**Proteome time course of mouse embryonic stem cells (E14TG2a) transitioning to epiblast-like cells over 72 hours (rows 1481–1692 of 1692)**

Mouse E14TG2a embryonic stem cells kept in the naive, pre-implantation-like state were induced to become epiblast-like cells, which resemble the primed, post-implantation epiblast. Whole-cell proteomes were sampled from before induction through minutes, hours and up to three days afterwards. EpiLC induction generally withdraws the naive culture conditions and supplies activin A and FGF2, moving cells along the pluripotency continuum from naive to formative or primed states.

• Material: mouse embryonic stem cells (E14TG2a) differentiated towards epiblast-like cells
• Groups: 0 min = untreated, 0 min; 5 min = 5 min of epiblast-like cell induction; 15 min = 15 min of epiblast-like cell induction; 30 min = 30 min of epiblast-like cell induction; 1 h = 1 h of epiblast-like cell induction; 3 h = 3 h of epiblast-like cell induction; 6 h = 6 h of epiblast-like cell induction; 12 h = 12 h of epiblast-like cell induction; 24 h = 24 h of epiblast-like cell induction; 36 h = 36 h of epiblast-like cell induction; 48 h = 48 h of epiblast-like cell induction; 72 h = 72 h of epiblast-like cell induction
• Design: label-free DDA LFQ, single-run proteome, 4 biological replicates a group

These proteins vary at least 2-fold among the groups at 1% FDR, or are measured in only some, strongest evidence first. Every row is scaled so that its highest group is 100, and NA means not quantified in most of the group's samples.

Gene,Name,0 min,5 min,15 min,30 min,1 h,3 h,6 h,12 h,24 h,36 h,48 h,72 h
Siae,Sialate O-acetylesterase,93,100,100,87,89,81,86,65,88,44,37,63
Nav1,Neuron navigator 1,49,49,49,41,31,43,46,90,100,66,54,48
Triobp,TRIO and F-actin-binding protein,100,97,87,93,99,97,86,100,97,43,52,88
Mipep,Mitochondrial intermediate peptidase,60,58,64,49,53,59,52,51,53,56,65,100
Firrm,FIGNL1-interacting regulator of recombination and mitosis,54,55,48,49,49,56,68,77,100,93,67,51
Snx4,Sorting nexin-4,82,86,86,85,87,100,98,90,84,66,63,49
Nudt22,Uridine diphosphate glucose pyrophosphatase NUDT22,55,62,49,57,66,49,75,100,60,42,NA,NA
Klhl9,Kelch-like protein 9,68,77,57,77,83,88,100,90,67,62,42,68
Klhdc10,Kelch domain-containing protein 10,44,52,39,63,40,46,42,47,67,100,65,66
Znf609,Zinc finger protein 609,33,39,39,40,41,39,34,40,40,59,68,100
Smarcc2,SWI/SNF complex subunit SMARCC2,89,100,95,93,96,91,93,79,78,39,71,95
Ccdc88c,Protein Daple,69,65,56,54,41,48,56,70,70,100,90,93
Edem3,ER degradation-enhancing alpha-mannosidase-like protein 3,65,61,67,83,57,75,65,99,100,65,47,45
Wfs1,Wolframin,74,81,100,84,60,99,68,68,62,39,47,52
Foxo1,Forkhead box protein O1,NA,NA,NA,43,NA,NA,48,NA,97,86,100,67
Crcp,DNA-directed RNA polymerase III subunit RPC9,35,50,48,45,41,69,49,36,63,100,83,48
Bacc1,BPTF-associated chromatin complex component 1,55,55,46,60,55,52,49,72,86,89,100,97
Cst3,Cystatin-C,59,70,61,86,86,100,87,64,46,42,NA,63
Akr1b8,Aldose reductase-related protein 2,52,59,51,45,46,41,48,57,92,95,100,54
Foxk1,Forkhead box protein K1,69,72,72,41,52,58,54,65,100,95,97,80
Ociad2,OCIA domain-containing protein 2,70,66,58,92,98,75,100,95,98,58,34,NA
Usp22,Ubiquitin carboxyl-terminal hydrolase 22,42,47,39,43,34,40,51,57,84,86,100,83
Ints6l,Integrator complex subunit 6-like,52,50,52,44,42,37,53,54,88,81,100,60
Hltf,Helicase-like transcription factor,55,60,57,44,45,54,59,83,100,92,65,52
Peak1,Inactive tyrosine-protein kinase PEAK1,90,100,67,93,82,84,75,48,77,53,34,57
Pick1,Galectin,84,80,72,87,100,71,61,62,60,47,50,65
Usp33,Ubiquitin carboxyl-terminal hydrolase 33,60,65,56,74,91,82,80,94,89,100,44,48
Specc1l,Cytospin-A,45,54,41,63,65,54,81,79,89,83,100,81
Anpep,Aminopeptidase N,41,38,48,NA,NA,47,41,45,75,76,90,100
Zc3hav1l,Zinc finger CCCH-type antiviral protein 1-like,87,100,89,93,94,92,84,86,58,47,56,60
Ung,Uracil-DNA glycosylase,51,50,52,50,44,46,50,52,71,100,77,34
Vma12,Vacuolar ATPase assembly protein VMA12,71,93,100,65,79,85,84,75,66,43,55,44
Prmt7,Protein arginine N-methyltransferase 7,65,62,60,63,65,54,46,50,64,72,70,100
Nemp1,Nuclear envelope integral membrane protein 1,91,93,98,84,71,100,90,61,66,57,42,55
Prkra,Interferon-inducible double-stranded RNA-dependent protein kinase activator A,64,55,50,56,77,67,51,49,50,35,50,100
Arid5b,AT-rich interactive domain-containing protein 5B,95,65,65,70,80,100,67,75,38,31,NA,53
Arl2,ADP-ribosylation factor-like protein 2,62,52,51,67,57,60,58,50,54,56,81,100
Apbb2,Amyloid beta precursor protein binding family B member 2,90,86,96,78,96,100,79,72,48,NA,70,57
AU018091,Expressed sequence AU018091,52,60,58,84,51,61,66,79,100,71,46,NA
Asf1b,Histone chaperone ASF1B,61,81,80,88,97,95,68,92,100,76,63,37
Arhgef16,Rho guanine nucleotide exchange factor 16,NA,NA,NA,NA,NA,NA,NA,NA,NA,NA,34,100
Jund,Transcription factor JunD,53,63,60,63,70,89,66,45,59,76,100,98
Rbck1,RanBP-type and C3HC4-type zinc finger-containing protein 1,54,49,48,46,48,49,45,51,63,59,82,100
Dnajc16,DnaJ homolog subfamily C member 16,76,72,78,100,85,78,69,54,64,52,35,51
Rasgrp2,RAS guanyl-releasing protein 2,54,60,50,61,60,57,52,36,55,76,100,70
Erbin,Erbin,74,93,86,86,80,100,100,86,55,51,47,55
Cab39l,Calcium-binding protein 39-like,61,74,52,46,48,54,48,33,48,100,57,93
Scrn1,Secernin-1,44,62,64,55,68,73,73,85,100,84,59,73
Znf654,Zinc finger protein 654,69,69,59,81,100,65,63,68,72,46,42,34
Rigi,Antiviral innate immune response receptor RIG-I,38,40,49,NA,33,49,49,85,100,72,59,59
Zfp37,Zinc finger protein 37,100,91,93,83,93,72,81,81,93,83,56,34
Smim8,Small integral membrane protein 8,66,74,73,66,72,65,74,72,100,90,60,33
Lyplal1,Lysophospholipase-like protein 1,59,55,57,58,54,53,59,46,53,62,76,100
Atp5mj,"ATP synthase F(0) complex subunit j, mitochondrial",41,58,34,36,46,42,41,52,100,54,59,50
Rnf7,RING-box protein 2,70,70,68,81,84,80,100,86,56,59,55,44
Pnma5,Paraneoplastic antigen-like protein 5,36,37,35,41,53,60,51,100,72,79,42,54
Atg13,Autophagy-related protein 13,87,98,87,65,87,100,72,61,48,NA,33,NA
Ncoa2,Nuclear receptor coactivator 2,79,68,80,93,94,82,100,78,85,46,41,77
Rnf34,E3 ubiquitin-protein ligase RNF34,78,76,82,99,89,88,98,84,68,100,60,48
Zmynd19,Zinc finger MYND domain-containing protein 19,NA,NA,NA,NA,NA,NA,NA,43,34,100,42,NA
Cenpt,Centromere protein T,91,92,95,67,70,86,87,68,100,49,48,51
Hint2,Adenosine 5'-monophosphoramidase HINT2,92,95,100,79,86,86,90,86,62,50,51,51
Abl2,Tyrosine-protein kinase ABL2,89,65,50,57,55,67,64,79,71,95,100,91
Zfp809,Zinc finger protein 809,85,84,87,99,100,82,76,69,61,52,54,45
Sil1,Nucleotide exchange factor SIL1,87,69,75,64,76,66,45,57,83,88,86,100
Ngrn,Neugrin,67,57,58,62,65,49,67,86,96,100,81,92
Syap1,Synapse-associated protein 1,80,83,83,88,96,90,85,100,82,58,50,39
Map7d3,MAP7 domain-containing protein 3,NA,NA,NA,NA,NA,NA,NA,NA,54,100,49,NA
Cenpm,Centromere protein M,51,79,58,81,75,49,53,72,100,83,52,39
Cfap410,Cilia- and flagella-associated protein 410,NA,NA,NA,NA,100,NA,NA,NA,NA,38,41,46
Ccdc51,Mitochondrial potassium channel,100,85,88,78,85,67,74,78,47,51,47,96
Cd68,Macrosialin,48,51,47,61,57,NA,54,84,84,100,NA,NA
Dync2li1,Cytoplasmic dynein 2 light intermediate chain 1,46,53,76,42,37,43,56,37,47,65,64,100
Rere,Arginine-glutamic acid dipeptide repeats protein,39,50,74,77,54,46,58,56,43,49,85,100
Tango2,Transport and Golgi organization 2 homolog,55,54,49,42,57,36,49,65,89,87,100,92
Myrf,Myelin regulatory factor,NA,NA,NA,NA,NA,NA,NA,NA,41,100,55,42
Cdkn1c,Cyclin-dependent kinase inhibitor 1C,NA,NA,NA,NA,NA,NA,NA,NA,100,83,37,NA
Magi1,"Membrane-associated guanylate kinase, WW and PDZ domain-containing protein 1",35,42,44,51,42,54,50,43,47,67,66,100
Trip11,Thyroid hormone receptor interactor 11,79,100,63,85,79,80,95,93,51,47,52,47
Cuta,Protein CutA,79,77,82,95,100,81,95,77,70,57,59,46
Sfmbt1,Scm-like with four MBT domains protein 1,97,88,92,100,88,93,86,64,45,58,52,61
Amfr,E3 ubiquitin-protein ligase AMFR,39,NA,44,NA,NA,NA,63,57,73,77,81,100
Klhl42,Kelch-like protein 42,74,69,58,100,62,63,61,61,45,39,NA,41
Clns1a,Methylosome subunit pICln,60,54,63,62,59,56,49,57,85,100,87,87
Ephb4,Ephrin type-B receptor 4,98,100,79,75,64,68,57,51,50,46,51,86
Atp2a3,Sarcoplasmic/endoplasmic reticulum calcium ATPase 3,95,100,70,77,69,95,88,59,48,52,44,51
Clcn6,H(+)/Cl(-) exchange transporter 6,68,61,69,81,49,58,57,58,42,37,52,100
Polr3g,DNA-directed RNA polymerase III subunit RPC7,57,48,57,63,61,52,52,56,65,97,100,77
Herc1,HECT-type E3 ubiquitin transferase,64,62,65,51,47,41,64,64,93,96,100,74
Clk1,Dual specificity protein kinase CLK1,47,49,56,57,53,67,83,93,100,99,87,63
Cinp,Cyclin-dependent kinase 2-interacting protein,60,47,46,73,72,52,63,67,58,80,100,94
Mmadhc,Cobalamin trafficking protein CblD,NA,NA,37,NA,NA,91,91,87,93,100,NA,87
Atpaf2,ATP synthase mitochondrial F1 complex assembly factor 2,78,81,81,69,67,69,76,68,69,39,71,100
Tuba1c,Tubulin alpha-1C chain,89,78,77,100,78,79,82,59,47,47,49,58
Arfgef1,Brefeldin A-inhibited guanine nucleotide-exchange protein 1,73,80,80,79,82,76,100,93,97,65,45,74
Kti12,Protein KTI12 homolog,66,52,50,54,64,54,59,63,68,85,100,98
Rictor,Rapamycin-insensitive companion of mTOR,73,66,50,51,88,100,72,61,41,45,50,54
Dennd10,DENN domain-containing protein 10,87,92,93,87,92,94,100,96,74,69,50,67
Spg11,Spatacsin,87,100,73,77,68,81,88,83,72,60,38,56
Gm14399,Predicted gene 14399,95,91,100,83,79,70,67,64,53,46,61,36
Fmnl2,Formin-like protein 2,84,82,86,78,85,91,100,91,95,46,54,92
Lrch3,DISP complex protein LRCH3,76,76,74,79,100,79,81,78,60,54,51,37
Tmem131,Transmembrane protein 131,55,71,87,70,85,100,81,67,74,73,48,43
Ndrg1,Protein NDRG1,79,74,92,69,71,76,64,79,100,59,40,45
Tmem39a,Transmembrane protein 39A,46,72,100,72,62,80,69,37,36,NA,92,NA
B4galt1,"Beta-1,4-galactosyltransferase 1",100,82,88,75,87,67,69,88,76,53,40,36
St8sia6,"Alpha-2,8-sialyltransferase 8F",55,49,54,NA,47,49,62,100,51,NA,NA,NA
Smug1,Single-strand selective monofunctional uracil DNA glycosylase,93,94,100,84,95,91,96,67,52,43,39,46
Inpp1,Inositol polyphosphate 1-phosphatase,52,65,45,71,52,42,59,59,70,60,70,100
Pcgf1,Polycomb group RING finger protein 1,45,60,59,41,51,54,53,67,100,71,57,59
Txnl4a,Thioredoxin-like protein 4A,60,62,61,52,60,48,51,57,61,81,100,96
Rps6kb2,Ribosomal protein S6 kinase beta-2,100,91,95,68,71,76,64,76,63,39,67,65
Ppp3cb,Serine/threonine-protein phosphatase 2B catalytic subunit beta isoform,94,90,75,48,76,86,83,92,87,87,100,92
Cdca5,Sororin,63,62,64,68,73,77,79,77,84,100,71,49
Slc38a4,Sodium-coupled neutral amino acid transporter 4,51,43,44,45,65,47,59,100,100,75,73,43
Clk2,Dual specificity protein kinase CLK2,48,57,39,NA,38,48,46,52,55,61,100,85
Stk25,Serine/threonine-protein kinase 25,82,92,67,77,85,67,81,100,83,60,43,NA
Ccdc28b,Coiled-coil domain-containing protein 28B,45,NA,NA,NA,NA,NA,57,100,77,72,48,42
Def6,Differentially expressed in FDCP 6,69,77,69,66,69,64,63,70,100,55,47,61
Txnrd2,"Thioredoxin reductase 2, mitochondrial",77,96,100,74,69,97,95,73,58,48,71,74
Ttc21b,Tetratricopeptide repeat protein 21B,NA,NA,NA,NA,NA,NA,NA,NA,NA,41,50,100
Spp1,Osteopontin,69,76,73,100,85,59,44,41,41,NA,NA,NA
Cdkn2aipnl,CDKN2AIP N-terminal-like protein,84,100,88,77,77,78,69,87,89,76,73,49
Fbxo5,F-box only protein 5,63,43,51,61,67,100,73,94,84,94,61,57
Nr2c2ap,Nuclear receptor 2C2-associated protein,74,94,100,72,65,63,45,61,72,76,91,91
Riok3,Serine/threonine-protein kinase RIO3,64,63,55,54,46,60,64,66,61,75,100,98
Casp9,Caspase-9,81,71,84,81,100,74,73,57,81,46,41,41
Kctd6,BTB/POZ domain-containing protein KCTD6,82,89,77,69,74,100,64,71,45,NA,NA,NA
G2e3,G2/M phase-specific E3 ubiquitin-protein ligase,43,47,44,56,43,42,52,NA,72,100,75,65
Polr2i,DNA-directed RNA polymerase II subunit RPB9,70,73,60,78,77,75,74,90,90,100,73,44
Dnph1,5-hydroxymethyl-dUMP N-hydrolase,40,59,46,70,52,42,47,54,57,66,74,100
Epc2,Enhancer of polycomb homolog 2,51,67,50,49,53,51,80,56,85,100,74,50
Fsaf1,40S small subunit processome assembly factor 1,65,72,75,60,49,67,39,53,53,76,76,100
Surf1,Surfeit locus protein 1,51,69,55,48,42,52,52,41,49,48,67,100
B3galt6,"Beta-1,3-galactosyltransferase 6",86,93,100,82,97,82,82,79,72,77,61,48
Ankrd27,Ankyrin repeat domain-containing protein 27,62,49,62,68,50,56,51,59,79,70,82,100
Cnnm2,Metal transporter CNNM2,77,100,89,80,90,86,95,89,84,39,44,61
Bag5,BAG family molecular chaperone regulator 5,72,74,81,100,91,93,99,92,71,58,47,50
Stmn2,Stathmin-2,62,51,58,59,61,67,62,76,100,74,59,40
Naa12,N-terminal amino-acid N(alpha)-acetyltransferase NatA,93,93,100,96,94,97,97,86,66,54,47,47
Slain2,SLAIN motif-containing protein 2,45,61,43,57,62,65,92,100,100,69,57,40
Mettl26,Methyltransferase-like 26,79,83,80,84,83,100,86,67,59,60,44,57
Dph3,Diphthamide biosynthesis protein 3,48,48,NA,48,NA,NA,54,60,76,100,97,62
Rpl22l1,Ribosomal protein eL22-like 1,48,55,50,66,69,67,73,82,88,100,61,55
Bora,Protein aurora borealis,50,61,61,62,67,50,71,100,90,88,60,42
Ccdc93,Coiled-coil domain-containing protein 93,86,100,98,100,99,82,87,90,94,61,46,87
Prodh,"Proline dehydrogenase 1, mitochondrial",55,51,52,47,49,51,52,52,52,52,63,100
Commd2,COMM domain-containing protein 2,84,92,64,100,95,99,98,82,75,56,42,41
Prkcd,Protein kinase C delta type,79,58,69,50,46,68,71,76,70,79,100,100
Fyttd1,UAP56-interacting factor,77,78,81,74,68,88,100,88,92,78,51,49
Pld3,5'-3' exonuclease PLD3,86,83,84,82,100,83,68,66,65,48,58,47
Rlim,E3 ubiquitin-protein ligase RLIM,46,44,52,48,60,100,65,63,89,60,54,79
Mgat2,"Alpha-1,6-mannosyl-glycoprotein 2-beta-N-acetylglucosaminyltransferase",71,84,85,100,95,91,88,59,60,68,64,50
Tmem135,Transmembrane protein 135,82,100,79,82,100,63,68,61,76,41,47,NA
Lpin1,Phosphatidate phosphatase LPIN1,73,100,79,72,69,77,73,69,47,44,45,42
Mus81,Structure-specific endonuclease subunit MUS81,50,63,54,NA,42,70,58,46,NA,64,76,100
Fbxl20,F-box/LRR-repeat protein 20,66,76,73,64,90,76,77,62,58,43,59,100
Gprasp2,G-protein coupled receptor-associated sorting protein 2,80,50,70,86,89,40,70,78,100,79,NA,62
Szt2,KICSTOR complex protein SZT2,90,78,75,100,80,89,86,69,55,50,53,44
Vangl2,Vang-like protein 2,72,86,86,83,100,98,68,75,73,67,40,76
Mb21d2,Nucleotidyltransferase MB21D2,60,71,71,71,86,78,100,79,92,83,47,61
Dcxr,L-xylulose reductase,89,100,88,66,76,90,83,70,70,52,48,80
Vrk2,Serine/threonine-protein kinase VRK2,74,63,79,100,88,69,62,65,67,48,44,60
Cep41,Centrosomal protein of 41 kDa,46,61,41,50,81,42,53,65,76,100,81,50
Slfn8,Schlafen family member 8,82,67,80,86,100,67,71,59,49,51,NA,NA
Foxj3,Forkhead box protein J3,73,93,69,66,84,92,100,90,70,64,56,48
Wdfy1,WD repeat and FYVE domain-containing protein 1,84,73,76,69,78,78,72,46,54,61,82,100
Lmtk2,Serine/threonine-protein kinase LMTK2,86,100,89,73,56,93,70,86,75,68,64,43
Esco2,N-acetyltransferase ESCO2,82,77,79,91,80,86,74,100,95,97,68,47
Cox7c,"Cytochrome c oxidase subunit 7C, mitochondrial",49,64,63,49,66,53,59,86,84,100,78,58
Cbx2,Chromobox protein homolog 2,46,50,47,54,71,42,53,50,46,91,79,100
Topors,E3 ubiquitin-protein ligase Topors,57,46,61,50,43,80,61,75,100,69,54,42
Ankrd10,Ankyrin repeat domain-containing protein 10,60,52,57,70,100,65,54,75,54,74,64,43
Cfap298,Cilia- and flagella-associated protein 298,47,61,59,56,61,46,48,42,58,47,67,100
Ddx59,Probable ATP-dependent RNA helicase DDX59,100,79,64,90,77,88,84,69,74,60,45,72
Smg7,Nonsense-mediated mRNA decay factor SMG7,85,97,87,89,86,97,94,100,78,82,59,49
Talpid3,Protein TALPID3,61,50,66,69,78,58,73,77,99,96,100,75
Ube2j2,Ubiquitin-conjugating enzyme E2 J2,75,55,57,43,58,70,72,78,86,100,76,55
Tars3,"Threonine--tRNA ligase 2, cytoplasmic",51,44,70,49,49,60,45,54,67,73,100,91
Cers2,Ceramide synthase 2,82,75,79,80,81,85,81,83,56,47,54,100
Hif1an,Hypoxia-inducible factor 1-alpha inhibitor,58,56,52,46,58,52,56,69,72,100,75,72
Rpusd3,Mitochondrial mRNA pseudouridine synthase Rpusd3,90,84,78,79,75,59,76,64,60,46,63,100
Ikbip,Inhibitor of nuclear factor kappa-B kinase-interacting protein,90,100,100,88,71,88,73,96,59,47,NA,NA
Taf1d,TATA box-binding protein-associated factor RNA polymerase I subunit D,56,NA,NA,100,66,61,46,45,61,77,NA,87
Uqcc3,Ubiquinol-cytochrome-c reductase complex assembly factor 3,88,73,82,91,87,70,95,81,100,71,79,44
Gtse1,G2 and S phase-expressed protein 1,72,72,73,70,78,81,81,94,100,98,71,45
Tnks1bp1,182 kDa tankyrase-1-binding protein,74,75,72,57,50,70,89,75,58,54,62,100
Rmdn1,Regulator of microtubule dynamics protein 1,87,87,82,100,68,90,82,80,45,47,NA,NA
Aar2,Protein AAR2 homolog,65,54,50,65,69,60,68,64,78,100,89,79
Foxp1,Forkhead box protein P1,NA,NA,NA,NA,NA,NA,NA,NA,49,100,94,100
Zfyve21,Zinc finger FYVE domain-containing protein 21,100,86,91,84,76,53,48,67,80,49,69,88
Dock9,Dedicator of cytokinesis 9,58,89,95,68,52,63,100,85,71,50,44,55
Zfyve1,Zinc finger FYVE domain-containing protein 1,46,61,60,56,51,49,58,68,86,100,91,55
Golm1,Golgi membrane protein 1,79,79,70,48,50,52,53,74,100,92,82,72
Arhgap19,Rho GTPase-activating protein 19,47,50,57,57,71,69,72,53,86,82,100,62
Ndufs4,"NADH dehydrogenase [ubiquinone] iron-sulfur protein 4, mitochondrial",87,78,83,76,92,100,68,70,62,47,55,73
Ccnl1,Cyclin-L1,72,84,78,64,81,82,100,59,71,47,60,56
Glg1,Golgi apparatus protein 1,100,96,95,85,90,85,77,80,76,60,53,45
Tmem231,Transmembrane protein 231,82,91,87,100,91,87,86,68,77,50,59,51
Bcl7c,B-cell CLL/lymphoma 7 protein family member C,61,61,64,56,59,53,60,53,50,68,88,100
Fam185a,Protein FAM185A,49,54,53,NA,NA,54,78,NA,62,93,100,91
Sfxn3,Sideroflexin-3,92,96,100,91,99,82,84,95,66,66,47,94
Zgpat,Zinc finger CCCH-type with G patch domain-containing protein,88,82,87,95,100,83,91,87,82,85,74,49
Vma22,Vacuolar ATPase assembly protein VMA22,93,93,100,84,83,90,84,83,69,80,64,49
Mob3a,MOB kinase activator 3A,91,86,82,75,82,100,88,84,65,49,59,63
Sh3d19,SH3 domain-containing protein 19,92,84,66,100,70,70,49,95,80,69,49,61
Stard5,StAR-related lipid transfer protein 5,75,70,61,55,56,61,51,49,52,51,70,100
Crebzf,CREB/ATF bZIP transcription factor,40,57,55,79,100,87,60,23,44,30,18,NA
Gstt1,Glutathione S-transferase theta-1,25,NA,27,49,79,47,NA,100,NA,NA,29,57
Tmem131l,Transmembrane protein 131-like,62,61,52,57,69,56,75,47,100,NA,98,86
Znf787,Zinc finger protein 787,62,78,80,53,78,74,88,94,100,45,NA,92
Cend1,Cell cycle exit and neuronal differentiation protein 1,81,100,84,NA,NA,90,NA,NA,NA,NA,NA,NA